# Whole-worm metabolite levels in Caenorhabditis elegans fed or fasted for 4 or 8 hours

Whole C. elegans were either kept on food or deprived of food for 4 or 8 hours, then profiled by capillary electrophoresis and liquid chromatography mass spectrometry. The study asks how worms sense short-term food shortage. Its model is that free fatty acids released by PKA-driven lipolysis are used first and hold back autophagy by keeping AMPK inactive. Autophagy starts only once those fatty acids run low.

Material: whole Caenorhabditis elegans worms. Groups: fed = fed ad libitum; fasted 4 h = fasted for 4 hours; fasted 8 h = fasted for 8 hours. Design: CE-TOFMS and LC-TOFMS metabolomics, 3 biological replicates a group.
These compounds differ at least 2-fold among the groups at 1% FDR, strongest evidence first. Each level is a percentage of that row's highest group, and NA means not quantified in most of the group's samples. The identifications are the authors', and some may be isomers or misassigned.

Guanine: fed = 6, fasted 4 h = 2, fasted 8 h = 100; 3-Aminoisobutyric acid: fed = 100, fasted 4 h = 3, fasted 8 h = 5; Kynurenine: fed = 100, fasted 4 h = 10, fasted 8 h = 4; Glutaric acid: fed = 100, fasted 4 h = 15, fasted 8 h = 4; Ornithine: fed = 100, fasted 4 h = 43, fasted 8 h = 8; 3-Hydroxybutyric acid: fed = 100, fasted 4 h = 13, fasted 8 h = 8; 5-Hydroxylysine: fed = 40, fasted 4 h = 9, fasted 8 h = 100; 7-Methylguanine: fed = 7, fasted 4 h = 7, fasted 8 h = 100; S-Adenosylhomocysteine: fed = 100, fasted 4 h = 37, fasted 8 h = 11; N6-Acetyllysine: fed = 100, fasted 4 h = 26, fasted 8 h = 11; O-Phosphoserine: fed = 10, fasted 4 h = 27, fasted 8 h = 100; Oleic acid: fed = 100, fasted 4 h = 94, fasted 8 h = 13; 3-Hydroxypropionic acid: fed = 100, fasted 4 h = 29, fasted 8 h = 13; S-Adenosylmethionine: fed = 100, fasted 4 h = 36, fasted 8 h = 15; Gly-Asp: fed = 19, fasted 4 h = 15, fasted 8 h = 100; Hypotaurine: fed = 100, fasted 4 h = 37, fasted 8 h = 17; FA 18:3: fed = 100, fasted 4 h = 97, fasted 8 h = 17; Phosphorylcholine: fed = 22, fasted 4 h = 36, fasted 8 h = 100; Methionine sulfoxide: fed = 29, fasted 4 h = 15, fasted 8 h = 100.
2-Hydroxyglutaric acid: fed = 100, fasted 4 h = 72, fasted 8 h = 23; Carnitine: fed = 23, fasted 4 h = 52, fasted 8 h = 100; GTP: fed = 100, fasted 4 h = 31, fasted 8 h = 23; Hypoxanthine: fed = 17, fasted 4 h = 44, fasted 8 h = 100; N-Methylarginine: fed = 21, fasted 4 h = 63, fasted 8 h = 100; O-Acetylserine: fed = 78, fasted 4 h = 100, fasted 8 h = 27; Pipecolic acid: fed = 21, fasted 4 h = 33, fasted 8 h = 100; N-Acetylglucosamine 1-phosphate: fed = 11, fasted 4 h = 100, fasted 8 h = 43; Palmitoleic acid: fed = 100, fasted 4 h = 79, fasted 8 h = 17; Cystathionine: fed = 100, fasted 4 h = 79, fasted 8 h = 28; Xanthine: fed = 25, fasted 4 h = 29, fasted 8 h = 100; trans-Glutaconic acid: fed = 100, fasted 4 h = 71, fasted 8 h = 26; Valine: fed = 100, fasted 4 h = 29, fasted 8 h = 40; Agmatine: fed = 100, fasted 4 h = 28, fasted 8 h = 17; beta-Alanine: fed = 100, fasted 4 h = 34, fasted 8 h = 24; Dihomo-gamma-linolenic acid: fed = 75, fasted 4 h = 100, fasted 8 h = 25; Aspartic acid: fed = 27, fasted 4 h = 54, fasted 8 h = 100; N-Acetylputrescine: fed = 25, fasted 4 h = 100, fasted 8 h = 44; Uric acid: fed = 68, fasted 4 h = 29, fasted 8 h = 100.
Lactic acid: fed = 100, fasted 4 h = 68, fasted 8 h = 30; Cytidine: fed = 24, fasted 4 h = 64, fasted 8 h = 100; FA 20:1: fed = 68, fasted 4 h = 100, fasted 8 h = 25; GDP: fed = 100, fasted 4 h = 45, fasted 8 h = 30; Ophthalmic acid: fed = 100, fasted 4 h = 45, fasted 8 h = 29; Linoleic acid: fed = 72, fasted 4 h = 100, fasted 8 h = 27; Isoleucine: fed = 100, fasted 4 h = 33, fasted 8 h = 44; Leucine: fed = 100, fasted 4 h = 33, fasted 8 h = 51; ADMA: fed = 31, fasted 4 h = 94, fasted 8 h = 100; ATP: fed = 100, fasted 4 h = 21, fasted 8 h = 34; Arachidic acid: fed = 100, fasted 4 h = 89, fasted 8 h = 29; Urea: fed = 100, fasted 4 h = 50, fasted 8 h = 30; CAR 4:0: fed = 100, fasted 4 h = 23, fasted 8 h = 22; Tiglic acid: fed = 100, fasted 4 h = 74, fasted 8 h = 26; Adenosine: fed = 23, fasted 4 h = 100, fasted 8 h = 41; 4-Guanidinobutyric acid: fed = 24, fasted 4 h = 38, fasted 8 h = 100; Testosterone: fed = 15, fasted 4 h = 100, fasted 8 h = 43; Threonine: fed = 100, fasted 4 h = 39, fasted 8 h = 39; Biotin: fed = 100, fasted 4 h = 65, fasted 8 h = 26.
FA 20:2: fed = 43, fasted 4 h = 100, fasted 8 h = 29; 1-Methyladenosine: fed = 26, fasted 4 h = 66, fasted 8 h = 100; Behenic acid: fed = 91, fasted 4 h = 100, fasted 8 h = 31; Inosine: fed = 22, fasted 4 h = 100, fasted 8 h = 33; Gluconolactone: fed = 35, fasted 4 h = 63, fasted 8 h = 100; Anthranilic acid: fed = 85, fasted 4 h = 100, fasted 8 h = 35; UTP: fed = 100, fasted 4 h = 30, fasted 8 h = 26; Trimethylamine N-oxide: fed = 100, fasted 4 h = 86, fasted 8 h = 34; Cadaverine: fed = 100, fasted 4 h = 39, fasted 8 h = 29; Thiamine: fed = 33, fasted 4 h = 92, fasted 8 h = 100; CTP: fed = 100, fasted 4 h = 28, fasted 8 h = 32; Tyrosine: fed = 100, fasted 4 h = 49, fasted 8 h = 42; Histidine: fed = 100, fasted 4 h = 80, fasted 8 h = 43; 5-Oxoproline: fed = 41, fasted 4 h = 49, fasted 8 h = 100; EPA: fed = 45, fasted 4 h = 100, fasted 8 h = 38; Diosgenin: fed = 28, fasted 4 h = 51, fasted 8 h = 100; Citrulline: fed = 100, fasted 4 h = 73, fasted 8 h = 37; N-Acetylserine: fed = 93, fasted 4 h = 100, fasted 8 h = 41; 2-Arachidonoylglycerol: fed = 72, fasted 4 h = 100, fasted 8 h = 32.
FMN: fed = 41, fasted 4 h = 73, fasted 8 h = 100; Arachidonic acid: fed = 58, fasted 4 h = 100, fasted 8 h = 31; Gly-Gly: fed = 37, fasted 4 h = 72, fasted 8 h = 100; Pyridoxal: fed = 100, fasted 4 h = 75, fasted 8 h = 31; Hydroxyproline: fed = 83, fasted 4 h = 42, fasted 8 h = 100; 5-Hydroxytryptophan: fed = 37, fasted 4 h = 73, fasted 8 h = 100; Acetylcholine: fed = 38, fasted 4 h = 40, fasted 8 h = 100; Deoxyguanosine: fed = 100, fasted 4 h = 51, fasted 8 h = 43; Urocanic acid: fed = 100, fasted 4 h = 40, fasted 8 h = 35; Cystine: fed = 26, fasted 4 h = 100, fasted 8 h = 37; NAE 18:2: fed = 34, fasted 4 h = 100, fasted 8 h = 83; Formiminoglutamic acid: fed = 100, fasted 4 h = 45, fasted 8 h = 42; Uridine: fed = 47, fasted 4 h = 100, fasted 8 h = 77; CAR 16:0: fed = 40, fasted 4 h = 100, fasted 8 h = 73; CAR 5:0: fed = 100, fasted 4 h = 49, fasted 8 h = 71; Adenine: fed = 42, fasted 4 h = 100, fasted 8 h = 44; Thr-Asp: fed = 47, fasted 4 h = 100, fasted 8 h = 93; Dihydrobiopterin: fed = 45, fasted 4 h = 100, fasted 8 h = 88; 4-Hydroxybenzoic acid: fed = 47, fasted 4 h = 67, fasted 8 h = 100.
Ricinoleic acid: fed = 47, fasted 4 h = 72, fasted 8 h = 100; N-Acetylalanine: fed = 100, fasted 4 h = 65, fasted 8 h = 44; Fructose 1,6-bisphosphate: fed = 49, fasted 4 h = 59, fasted 8 h = 100.

Several free fatty acids, including oleic acid, FA 18:3 and arachidic acid, stay near fed levels at 4 hours and then fall sharply by 8 hours. This fits a stored lipid supply that is used up over the fast. Carnitine, which carries fatty acids into mitochondria for oxidation, climbs steadily with fasting, while kynurenine, 3-aminoisobutyric acid and 3-hydroxybutyric acid drop steeply within 4 hours. Fed worms carry bacteria in the gut, so some differences may reflect the loss of food rather than the worm's own metabolism.